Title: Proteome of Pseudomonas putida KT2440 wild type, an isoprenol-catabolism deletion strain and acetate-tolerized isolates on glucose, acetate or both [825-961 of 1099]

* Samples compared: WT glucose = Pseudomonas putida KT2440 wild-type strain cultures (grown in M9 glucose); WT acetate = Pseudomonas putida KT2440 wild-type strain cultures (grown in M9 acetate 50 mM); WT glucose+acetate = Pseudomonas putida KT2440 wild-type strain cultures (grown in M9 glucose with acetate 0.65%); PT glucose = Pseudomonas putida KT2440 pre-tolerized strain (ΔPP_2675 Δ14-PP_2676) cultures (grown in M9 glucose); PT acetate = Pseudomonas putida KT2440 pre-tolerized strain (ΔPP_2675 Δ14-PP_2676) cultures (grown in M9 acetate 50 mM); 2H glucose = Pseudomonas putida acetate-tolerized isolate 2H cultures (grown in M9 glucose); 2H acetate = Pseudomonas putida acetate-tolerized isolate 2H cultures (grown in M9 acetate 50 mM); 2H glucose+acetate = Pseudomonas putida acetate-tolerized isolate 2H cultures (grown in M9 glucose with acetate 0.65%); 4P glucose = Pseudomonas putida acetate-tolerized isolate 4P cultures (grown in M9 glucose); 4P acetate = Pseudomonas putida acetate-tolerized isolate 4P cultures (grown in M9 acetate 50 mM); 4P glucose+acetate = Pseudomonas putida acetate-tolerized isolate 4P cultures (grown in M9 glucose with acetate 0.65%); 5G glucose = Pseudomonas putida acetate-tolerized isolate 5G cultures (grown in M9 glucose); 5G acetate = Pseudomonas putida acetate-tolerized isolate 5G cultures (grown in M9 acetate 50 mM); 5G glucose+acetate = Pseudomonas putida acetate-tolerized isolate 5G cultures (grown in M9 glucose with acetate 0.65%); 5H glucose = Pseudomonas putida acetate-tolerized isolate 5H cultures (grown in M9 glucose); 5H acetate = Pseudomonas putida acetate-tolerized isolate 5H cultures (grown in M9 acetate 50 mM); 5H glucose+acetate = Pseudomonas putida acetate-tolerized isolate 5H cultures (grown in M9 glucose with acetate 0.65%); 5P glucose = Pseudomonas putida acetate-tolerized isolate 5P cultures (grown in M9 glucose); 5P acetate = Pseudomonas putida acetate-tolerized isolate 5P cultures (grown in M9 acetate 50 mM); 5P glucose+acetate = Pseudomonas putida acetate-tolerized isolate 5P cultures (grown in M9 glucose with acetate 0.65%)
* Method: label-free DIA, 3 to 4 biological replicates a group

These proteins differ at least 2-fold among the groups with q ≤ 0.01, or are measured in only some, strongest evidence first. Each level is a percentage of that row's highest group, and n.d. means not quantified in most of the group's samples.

gene,accession,description,WT glucose,WT acetate,WT glucose+acetate,PT glucose,PT acetate,2H glucose,2H acetate,2H glucose+acetate,4P glucose,4P acetate,4P glucose+acetate,5G glucose,5G acetate,5G glucose+acetate,5H glucose,5H acetate,5H glucose+acetate,5P glucose,5P acetate,5P glucose+acetate
PP_0742,Q88PV6,Renalase,52,53,82,71,64,52,50,82,25,60,100,47,50,83,45,53,85,33,60,97
accB,Q88QD5,"Acetyl-CoA carboxylase, biotin carboxyl carrier protein",64,100,51,60,58,64,51,44,50,52,45,57,64,45,55,54,44,48,58,37
hemC,Q88RE5,Porphobilinogen deaminase,98,37,67,75,33,80,68,87,65,58,88,53,86,87,73,69,90,66,37,100
PP_5166,Q88CL4,Sigma-54 dependent transcriptional regulator,19,n.d.,100,46,n.d.,n.d.,n.d.,63,n.d.,n.d.,86,n.d.,n.d.,n.d.,n.d.,n.d.,43,28,n.d.,71
argC1,Q88QQ6,N-acetyl-gamma-glutamyl-phosphate reductase 1,66,100,44,61,77,52,71,49,40,77,59,46,68,57,53,60,53,44,79,60
PP_4100,Q88FJ5,"Transcriptional regulator, Cro/CI family",59,60,50,88,100,38,68,77,50,65,77,n.d.,n.d.,27,n.d.,n.d.,30,41,67,70
acoA,Q88QD9,"Acetoin dehydrogenase, alpha subunit",n.d.,n.d.,n.d.,9,n.d.,21,38,17,n.d.,5,n.d.,71,24,19,100,21,20,43,5,n.d.
gmhA,Q88N89,Phosphoheptose isomerase,73,100,65,79,23,95,26,59,98,58,57,92,42,39,90,75,64,81,66,48
PP_3491,Q88H70,Enoly-coenzyme A hydratase/isomerase family protein,72,59,54,63,100,87,60,37,94,68,50,88,70,61,100,78,51,78,50,36
PP_0735,Q88PW3,"Molybdopterin biosynthesis MoeB protein, putative",90,n.d.,45,77,29,67,50,100,38,50,83,60,64,48,54,80,59,23,20,76
PP_4067,Q88FM2,"Acetyl-CoA carboxylase, biotin carboxylase, putative",32,95,30,25,92,52,76,30,69,64,33,88,84,33,52,100,40,63,64,21
PP_4576,Q88E90,Allophanate hydrolase subunit,13,35,14,100,98,10,45,18,16,23,71,14,13,18,39,13,19,12,51,19
PP_4620,Q88E48,Fumarylacetoacetase,34,100,30,47,68,n.d.,55,16,52,47,26,29,38,18,42,32,42,18,50,33
PP_4218,Q88F80,Lipase/esterase family protein,63,57,40,10,n.d.,42,100,82,59,95,87,35,18,31,50,38,47,13,69,n.d.
PP_3636,Q88GT2,"Sulfonate ABC transporter, periplasmic sulfonate-binding protein, putative",34,38,21,76,50,52,10,64,37,16,26,41,75,41,90,61,51,55,20,100
PP_0893,Q88PF7,ThiJ/PfpI family protein,40,77,48,65,100,31,48,63,36,53,46,31,35,66,27,32,51,48,67,49
PP_1792,Q88LY4,"Glycosyl transferase, group 2 family protein",66,46,67,89,79,80,75,66,100,81,71,59,48,38,57,75,41,79,69,50
PP_1549,Q88MM2,"Transcriptional regulator, Cro/CI family",30,100,56,36,82,33,66,52,24,39,65,17,52,41,18,72,53,31,68,40
lon-1,Q88MX5,Lon protease,56,85,87,65,54,61,90,71,67,100,68,48,71,50,51,76,61,62,92,73
moeA,Q88L14,Molybdopterin biosynthesis MoeA protein,12,15,33,78,100,12,19,45,n.d.,87,83,14,16,56,42,43,60,15,51,50
algN,Q88MY9,Sigma factor algU regulatory protein AlgN,69,81,42,73,69,40,71,92,16,83,84,44,38,53,34,47,64,60,69,100
ppa,Q88QF6,Inorganic pyrophosphatase,75,100,51,64,62,66,52,47,56,56,38,65,47,65,63,45,57,46,50,27
rph,Q88C89,Ribonuclease PH,97,49,100,69,65,73,51,66,77,65,62,87,42,64,79,35,60,79,74,67
algP,Q88RD8,Alginate regulatory protein AlgP,44,62,58,59,100,53,74,68,54,71,66,51,56,67,47,63,64,54,57,64
PP_1488,Q88MT0,Methyl-accepting chemotaxis transducer,44,90,47,50,100,47,76,57,42,73,75,53,78,64,53,59,66,49,89,79
fadA,Q88L01,3-ketoacyl-CoA thiolase,45,100,29,36,94,54,72,60,16,47,47,66,55,74,71,56,65,43,52,58
PP_2053,Q88L82,DUF3144 domain-containing protein,41,21,31,55,49,37,62,88,22,35,87,49,44,100,40,26,96,18,53,93
PP_4364,Q88ET9,"Anti-sigma F factor antagonist, putative",58,99,28,85,100,59,15,59,65,n.d.,70,67,51,67,72,n.d.,68,58,n.d.,88
pfrA,Q88RE1,Transcriptional regulator PfrA,28,29,31,39,25,16,62,40,14,45,73,28,48,94,31,37,94,25,45,100
PP_0491,Q88QK0,"Formate dehydrogenase, cytochrome b556 subunit",n.d.,48,72,49,95,n.d.,59,100,52,61,99,50,61,95,44,75,85,48,42,77
PP_1476,Q88MU2,YaeQ family protein,74,21,35,42,60,91,11,88,10,14,67,88,28,75,59,41,46,100,n.d.,79
fkpB,Q88Q90,Peptidyl-prolyl cis-trans isomerase,93,54,49,83,45,100,47,44,72,56,49,75,44,48,62,50,62,68,47,36
PP_4319,Q88EY2,Lipoprotein,99,55,91,81,60,71,65,100,47,64,72,24,21,80,42,59,75,61,76,67
PP_3024,Q88IH5,ATP-binding protein,57,86,23,55,50,28,75,42,31,100,26,60,25,49,29,53,28,66,68,45
atpC,Q88BX5,ATP synthase epsilon chain,67,100,46,48,52,53,84,49,42,80,58,72,74,66,73,78,75,43,64,51
PP_0858,Q88PJ2,"Aminotransferase, class I",62,38,92,70,72,42,69,100,65,57,90,40,49,91,51,63,96,53,47,88
cobJ,Q88DJ9,Precorrin-3B C17-methyltransferase,25,33,10,15,14,45,60,37,54,44,44,56,13,47,100,32,23,30,24,22
PP_4422,Q88EN2,"Succinate-semialdehyde dehydrogenase, putative",n.d.,100,27,n.d.,n.d.,n.d.,53,49,n.d.,50,44,n.d.,n.d.,20,n.d.,n.d.,20,n.d.,31,n.d.
PP_2950,Q88IP9,Nuclear transport factor 2 family protein,66,26,54,95,46,77,55,100,67,61,80,41,n.d.,60,38,25,66,63,31,76
PP_1056,Q88NZ7,"Iron-chelator utilization protein, putative",58,36,48,89,28,73,47,56,54,56,82,24,23,86,21,23,100,68,25,85
PP_0824,Q88PM6,"Phosphate ABC transporter, periplasmic phosphate-binding protein, putative",100,29,48,42,32,62,15,24,43,20,26,54,65,21,45,36,31,71,20,32
fklB-2,Q88M60,Peptidyl-prolyl cis-trans isomerase,30,100,39,54,87,29,100,33,32,85,29,28,26,27,28,22,26,32,91,29
PP_5304,Q88C79,"Lipoprotein, putative",95,47,100,87,40,80,87,78,72,85,84,85,68,90,79,65,94,92,78,87
PP_3922,Q88G04,"SohB protein, peptidase U7 family",65,100,73,87,91,34,79,80,21,76,92,85,85,77,62,65,70,82,93,95
ntrB,Q88CY2,Histidine kinase,n.d.,73,100,37,67,14,68,76,n.d.,65,75,34,75,92,n.d.,72,84,42,71,74
panC,Q88DW8,Pantothenate synthetase,64,61,73,94,96,71,72,79,60,89,100,58,46,79,61,52,88,77,79,95
PP_2947,Q88IQ2,"Transcriptional regulator MvaT, P16 subunit, putative",58,84,67,69,100,54,50,54,57,52,55,49,50,66,48,56,64,50,61,59
PP_0333,Q88R01,Retropepsin-like aspartic endopeptidase domain-containing protein,n.d.,46,n.d.,n.d.,n.d.,n.d.,n.d.,21,n.d.,n.d.,70,n.d.,82,100,n.d.,68,94,n.d.,40,64
ruvA,Q88NJ1,Holliday junction branch migration complex subunit RuvA,68,97,n.d.,75,86,70,43,14,n.d.,20,58,23,20,17,40,40,100,38,80,84
PP_3127,Q88I74,"Exopolysaccharide transport protein, putative",n.d.,69,15,46,100,22,41,56,31,67,42,39,55,64,29,54,55,40,54,70
cmoB,Q88MX8,tRNA U34 carboxymethyltransferase,91,39,75,70,n.d.,81,57,20,78,56,47,96,54,58,100,58,40,97,52,44
pth,Q88PX8,Peptidyl-tRNA hydrolase,65,n.d.,40,55,26,63,35,65,52,41,69,100,49,85,94,19,82,65,24,54
PP_3954,Q88FX3,"Periplasmic binding protein, putative",18,59,n.d.,27,100,28,16,n.d.,37,30,n.d.,45,n.d.,n.d.,53,n.d.,n.d.,41,n.d.,n.d.
PP_5163,Q88CL7,"Acetyltransferase, CysE/LacA/LpxA/NodL family",24,46,n.d.,62,41,52,23,62,n.d.,85,83,n.d.,21,100,24,19,88,44,60,n.d.
PP_2545,Q88JV2,"Trans-aconitate methyltransferase, putative",70,72,25,72,91,65,62,79,74,78,100,68,80,83,63,65,86,48,73,94
ispH,Q88Q89,4-hydroxy-3-methylbut-2-enyl diphosphate reductase,85,41,75,76,67,68,66,90,74,56,90,98,90,99,82,83,100,84,69,84
PP_3227,Q88HX6,"Transcriptional regulator, LysR family",100,69,92,89,39,35,39,73,26,33,67,n.d.,33,89,36,19,37,27,34,93
PP_1113,Q88NU1,Pyridoxal-phosphate dependent enzyme family protein,82,52,73,99,54,77,87,84,71,83,97,43,63,86,40,59,93,68,100,71
PP_0180,Q88RF0,Cytochrome c family protein,29,32,19,100,61,34,31,32,74,38,19,30,30,25,35,27,33,76,31,23
infA,P65117,Translation initiation factor IF-1,92,38,69,72,42,92,47,83,76,43,75,100,55,64,94,59,71,83,44,72
PP_2487,Q88K06,Aldehyde dehydrogenase family protein,70,90,51,56,77,56,100,33,60,72,49,56,67,33,58,66,61,81,82,30
PP_0925,Q88PC5,Acyl-CoA dehydrogenase,59,100,68,76,94,41,73,75,42,80,87,58,69,93,65,78,99,12,80,67
prpD,Q88KF2,2-methylcitrate dehydratase,27,96,29,70,100,30,55,49,37,74,57,86,80,84,60,85,97,52,45,59
PP_1120,Q88NT4,Uncharacterized protein,82,53,36,69,62,88,44,56,79,37,44,76,35,64,100,37,69,74,19,42
PP_4785,Q88DN9,Sel1 repeat family protein,32,66,37,100,61,62,25,46,79,26,78,89,42,94,79,38,98,32,33,63
PP_1309,Q88NA3,Z-ring associated protein G,51,82,53,85,100,46,61,67,49,62,65,58,50,70,60,48,72,55,63,59
PP_0085,Q88RP4,DUF883 domain-containing protein,46,52,80,100,n.d.,n.d.,n.d.,64,n.d.,43,74,22,n.d.,59,33,24,49,n.d.,n.d.,67
PP_4315,Q88EY5,"Phenazine biosynthesis protein, PhzF family",89,39,75,100,61,73,51,79,78,39,87,40,37,83,34,40,76,79,53,75
pta,Q88PS4,Phosphate acetyltransferase,54,42,62,73,45,100,42,40,97,49,45,38,34,40,42,41,48,64,35,30
PP_2189,Q88KV0,DUF883 domain-containing protein,46,76,57,59,100,46,52,55,51,54,58,53,57,49,51,66,68,38,53,49
PP_4704,Q88DW4,DUF748 domain-containing protein,46,74,36,57,100,51,63,53,50,59,53,38,52,44,48,62,45,52,68,65
flgK,Q88ES2,Flagellar hook-associated protein FlgK,94,92,96,14,35,25,50,78,33,59,100,n.d.,n.d.,n.d.,n.d.,n.d.,n.d.,57,53,67
cysZ,Q88PR3,Sulfate transporter CysZ,52,100,90,17,54,28,94,19,26,79,64,44,68,31,43,87,68,66,76,23
PP_2874,Q88IX5,Uncharacterized protein,74,n.d.,77,26,n.d.,45,n.d.,100,39,n.d.,93,63,19,100,31,n.d.,72,92,n.d.,89
PP_5303,Q88C80,Endoribonuclease,71,56,39,100,57,86,65,84,74,71,83,96,81,97,88,69,94,78,53,74
lolB,Q88PX4,Outer-membrane lipoprotein LolB,53,55,100,64,88,54,73,87,65,86,75,28,63,94,31,89,81,39,63,82
infB,Q88DV7,Translation initiation factor IF-2,70,59,85,60,60,92,77,64,100,76,56,68,66,50,63,79,51,86,67,56
PP_1910,Q88LM0,Large ribosomal RNA subunit accumulation protein YceD,91,46,73,70,48,97,41,74,100,39,75,92,68,94,93,73,83,67,44,60
lipB,Q88DM4,Octanoyltransferase,98,30,51,97,79,84,49,99,58,36,85,91,95,95,98,47,100,94,39,87
atpE,Q88BW9,ATP synthase subunit c,35,41,22,25,29,26,100,30,26,86,44,42,62,38,36,91,39,37,35,39
trpC,Q88QR6,Indole-3-glycerol phosphate synthase,100,46,62,85,49,83,61,70,72,64,82,70,92,91,80,82,93,76,43,79
PP_3909,Q88G17,Uncharacterized protein,97,50,n.d.,100,70,96,n.d.,47,71,45,58,71,44,42,68,n.d.,45,93,n.d.,46
PP_2806,Q88J43,"Transcriptional regulator, TetR family",100,36,30,73,56,50,43,35,63,56,49,73,47,54,92,29,35,55,35,24
vacJ,Q88KX6,VacJ lipoprotein,59,94,68,68,100,62,68,66,76,57,52,70,55,47,71,60,51,70,73,52
PP_1131,Q88NS3,"Outer membrane lipoprotein, putative",26,100,17,28,20,33,19,24,19,28,38,34,53,32,32,42,37,26,51,53
PP_5311,Q88C72,Signal transduction protein,49,38,82,59,51,45,53,62,47,45,65,67,67,98,63,71,100,41,49,59
PP_0196,Q88RD6,"ABC transporter, ATP-binding protein, putative",36,67,53,17,26,36,63,72,38,58,57,38,100,70,35,76,36,86,63,36
rhlE,Q88D48,ATP-dependent RNA helicase RhlE,92,39,95,69,41,100,61,63,99,61,57,97,68,54,99,69,53,93,51,55
PP_3186,Q88I16,"Transcriptional activator, putative",47,87,55,56,52,42,52,58,40,61,63,42,49,99,61,52,100,35,47,54
PP_2474,Q88K19,Glutathione S-transferase family protein,100,23,54,100,41,63,64,27,28,53,24,44,89,44,69,38,21,83,80,74
PP_1842,Q88LT5,"Glutamine amidotransferase, class I",61,26,50,100,62,56,31,70,76,58,82,61,73,100,83,50,98,57,33,64
PP_0490,Q88QK1,"Formate dehydrogenase, iron-sulfur subunit",33,33,51,50,88,24,37,58,49,39,82,40,47,100,38,48,87,42,38,56
gnd,Q88FP6,6-phosphogluconate dehydrogenase,58,100,72,73,98,54,69,66,55,72,65,44,63,68,55,69,71,68,70,72
PP_1262,Q88NF0,"Transcriptional regulator, LysR family",33,36,100,40,30,28,52,63,41,57,92,23,82,76,56,95,98,17,48,70
PP_0859,Q88PJ1,Carbon-nitrogen hydrolase family protein,85,33,87,70,78,59,68,95,47,74,97,60,77,100,64,64,96,62,60,91
panB,Q88DW9,3-methyl-2-oxobutanoate hydroxymethyltransferase,50,73,53,62,100,52,58,58,49,60,63,57,54,62,54,56,70,48,78,67
fabZ,Q88MG9,3-hydroxyacyl-[acyl-carrier-protein] dehydratase FabZ,68,100,58,72,19,74,71,35,74,83,62,65,95,41,73,78,77,72,71,93
PP_1721,Q88M53,"Hydrolase, haloacid dehalogenase-like family",60,32,60,78,51,37,31,64,38,62,88,46,61,90,37,68,100,39,32,89
cysB,Q88KG3,Transcriptional regulator CysB,60,100,74,69,97,59,69,88,48,71,71,59,53,75,77,62,78,55,70,86
hutU,Q88CZ6,Urocanate hydratase,47,100,23,24,45,60,60,18,48,64,25,59,83,29,93,65,38,39,45,78
PP_0586,Q88QA8,Heavy metal translocating P-type ATPase,47,73,96,41,43,67,68,100,61,69,88,72,58,96,70,60,18,55,70,93
PP_5156,Q88CM4,DUF4399 domain-containing protein,72,100,30,39,99,60,40,39,51,26,48,47,19,43,38,45,32,57,47,43
PP_2933,Q88IR6,Glutathione S-transferase family protein,59,47,57,76,100,45,57,81,25,43,74,59,69,88,54,51,86,50,50,72
PP_2317,Q88KH3,"ABC transporter, ATP-binding protein, putative",21,100,54,48,90,45,62,26,31,75,57,42,47,66,30,27,66,n.d.,41,61
PP_2308,Q88KI2,"Acyl-CoA thioesterase II, putative",34,96,31,31,100,18,71,41,29,88,27,30,85,37,26,36,32,33,28,74
rmlD,Q88LZ2,dTDP-4-dehydrorhamnose reductase,90,43,100,67,50,86,81,71,86,64,60,93,67,56,88,72,59,79,70,59
PP_5100,Q88CT0,dITP/XTP pyrophosphatase,65,20,54,67,36,81,42,44,98,42,51,95,52,87,69,58,48,100,50,39
PP_4476,Q88EI6,Topoisomerase II,100,80,42,60,75,53,64,30,27,44,50,49,50,48,39,23,39,56,50,46
PP_0576,Q88QB8,"Lipoprotein, putative",23,78,24,46,100,30,51,52,45,50,53,53,70,77,42,50,41,34,46,73
surA,Q88QT4,Chaperone SurA,83,34,50,89,56,93,64,75,68,70,64,88,82,100,79,75,91,90,75,87
PP_0956,Q88P96,"Phosphatase, YrbI family",58,67,33,41,43,29,61,43,22,65,69,36,100,75,46,69,65,40,53,85
PP_4787,Q88DN7,PhoH family protein,46,70,77,36,79,67,81,75,39,60,81,67,71,90,57,55,88,42,69,100
PP_0382,Q88QV2,Carbon-nitrogen hydrolase family protein,41,82,26,67,100,75,60,64,28,50,84,75,78,95,58,79,89,66,63,94
rpiA,Q88CN0,Ribose-5-phosphate isomerase A,89,44,56,80,69,85,55,61,91,71,73,100,65,75,87,73,71,77,56,59
mscL,Q88E23,Large-conductance mechanosensitive channel,61,76,71,78,100,46,59,72,88,67,72,36,64,70,35,67,68,70,55,69
PP_1232,Q88NH7,Putative beta-barrel assembly-enhancing protease,60,78,36,77,64,47,63,66,43,68,92,49,70,100,58,79,89,47,42,85
hprA,Q88PT6,Glycerate dehydrogenase,41,37,50,76,100,47,56,63,82,61,58,41,27,51,34,81,34,40,41,66
PP_1314,Q88N98,"Oxidoreductase, aldo/keto reductase family",53,75,48,89,100,47,69,63,44,69,75,50,59,73,58,60,80,55,70,76
PP_5183,Q88CJ7,"Glutamine synthetase, putative",57,100,66,52,71,73,72,47,65,51,43,67,64,56,62,58,66,58,89,43
bioD,Q88QW8,ATP-dependent dethiobiotin synthetase BioD,38,79,53,82,78,56,65,88,64,63,89,81,52,94,71,64,100,56,56,76
aroE-1,Q88RQ5,Shikimate dehydrogenase (NADP(+)),69,n.d.,69,78,33,80,35,62,76,23,67,90,52,85,73,66,100,80,47,87
tonB,Q88C75,"Ferric siderophore transport system, periplasmic binding protein TonB",38,33,63,42,88,51,98,40,65,76,34,60,64,71,55,84,73,45,100,37
PP_0287,Q88R47,AsmA domain-containing protein,55,72,85,45,74,48,75,94,48,61,79,63,69,100,57,79,97,63,65,90
PP_5153,Q88CM7,Fumarylacetoacetate hydrolase family protein,94,95,62,96,88,81,49,77,71,68,68,96,69,84,100,69,82,60,51,37
sodA,Q88PA4,Superoxide dismutase,39,100,33,n.d.,44,38,85,42,44,94,70,42,37,38,25,44,34,n.d.,71,n.d.
PP_1059,Q88NZ4,Amino acid permease,n.d.,40,24,n.d.,n.d.,n.d.,n.d.,42,n.d.,57,n.d.,n.d.,61,37,n.d.,100,37,n.d.,55,31
PP_4971,Q88D56,Membrane-bound lytic murein transglycosylase A,35,71,57,40,100,39,63,75,25,61,63,25,68,60,43,50,58,41,71,65
PP_2652,Q88JJ7,"Hydratase/decarboxylase, putative",n.d.,n.d.,n.d.,100,n.d.,n.d.,n.d.,n.d.,n.d.,n.d.,n.d.,n.d.,n.d.,n.d.,19,n.d.,n.d.,n.d.,n.d.,n.d.
PP_0165,Q88RG5,GGDEF domain protein,37,98,60,62,100,32,99,50,51,92,82,54,49,54,64,74,62,62,76,75
PP_2355,Q88KD5,Response regulator,85,39,61,86,72,78,62,100,82,63,78,86,93,97,79,68,92,76,53,70
PP_1778,Q88LZ8,Transport permease protein,25,22,25,17,22,93,80,26,94,97,55,26,66,21,71,99,31,100,20,58
PP_1494,Q88MS4,Response regulator/GGDEF domain protein,33,88,67,77,100,44,87,74,50,80,85,72,63,66,51,79,85,62,93,79
tauA,Q88RA0,"Taurine ABC transporter, periplasmic taurine-binding protein",79,39,76,76,n.d.,76,n.d.,75,48,26,71,100,44,67,77,43,32,70,29,95
ttg2D,Q88P91,Toluene-tolerance protein,100,50,62,63,50,91,30,41,69,41,39,91,54,47,73,58,39,93,29,45
iscA,Q88PK6,Iron-binding protein IscA,73,63,34,78,50,83,49,57,76,43,70,100,65,64,98,49,53,75,63,59
atpB,Q88BW8,ATP synthase subunit a,57,65,61,50,60,87,87,65,99,92,54,22,82,52,59,100,59,77,62,46
PP_0695,Q88Q03,Uncharacterized protein,98,65,72,41,41,79,100,59,54,85,44,59,83,37,89,61,64,93,85,49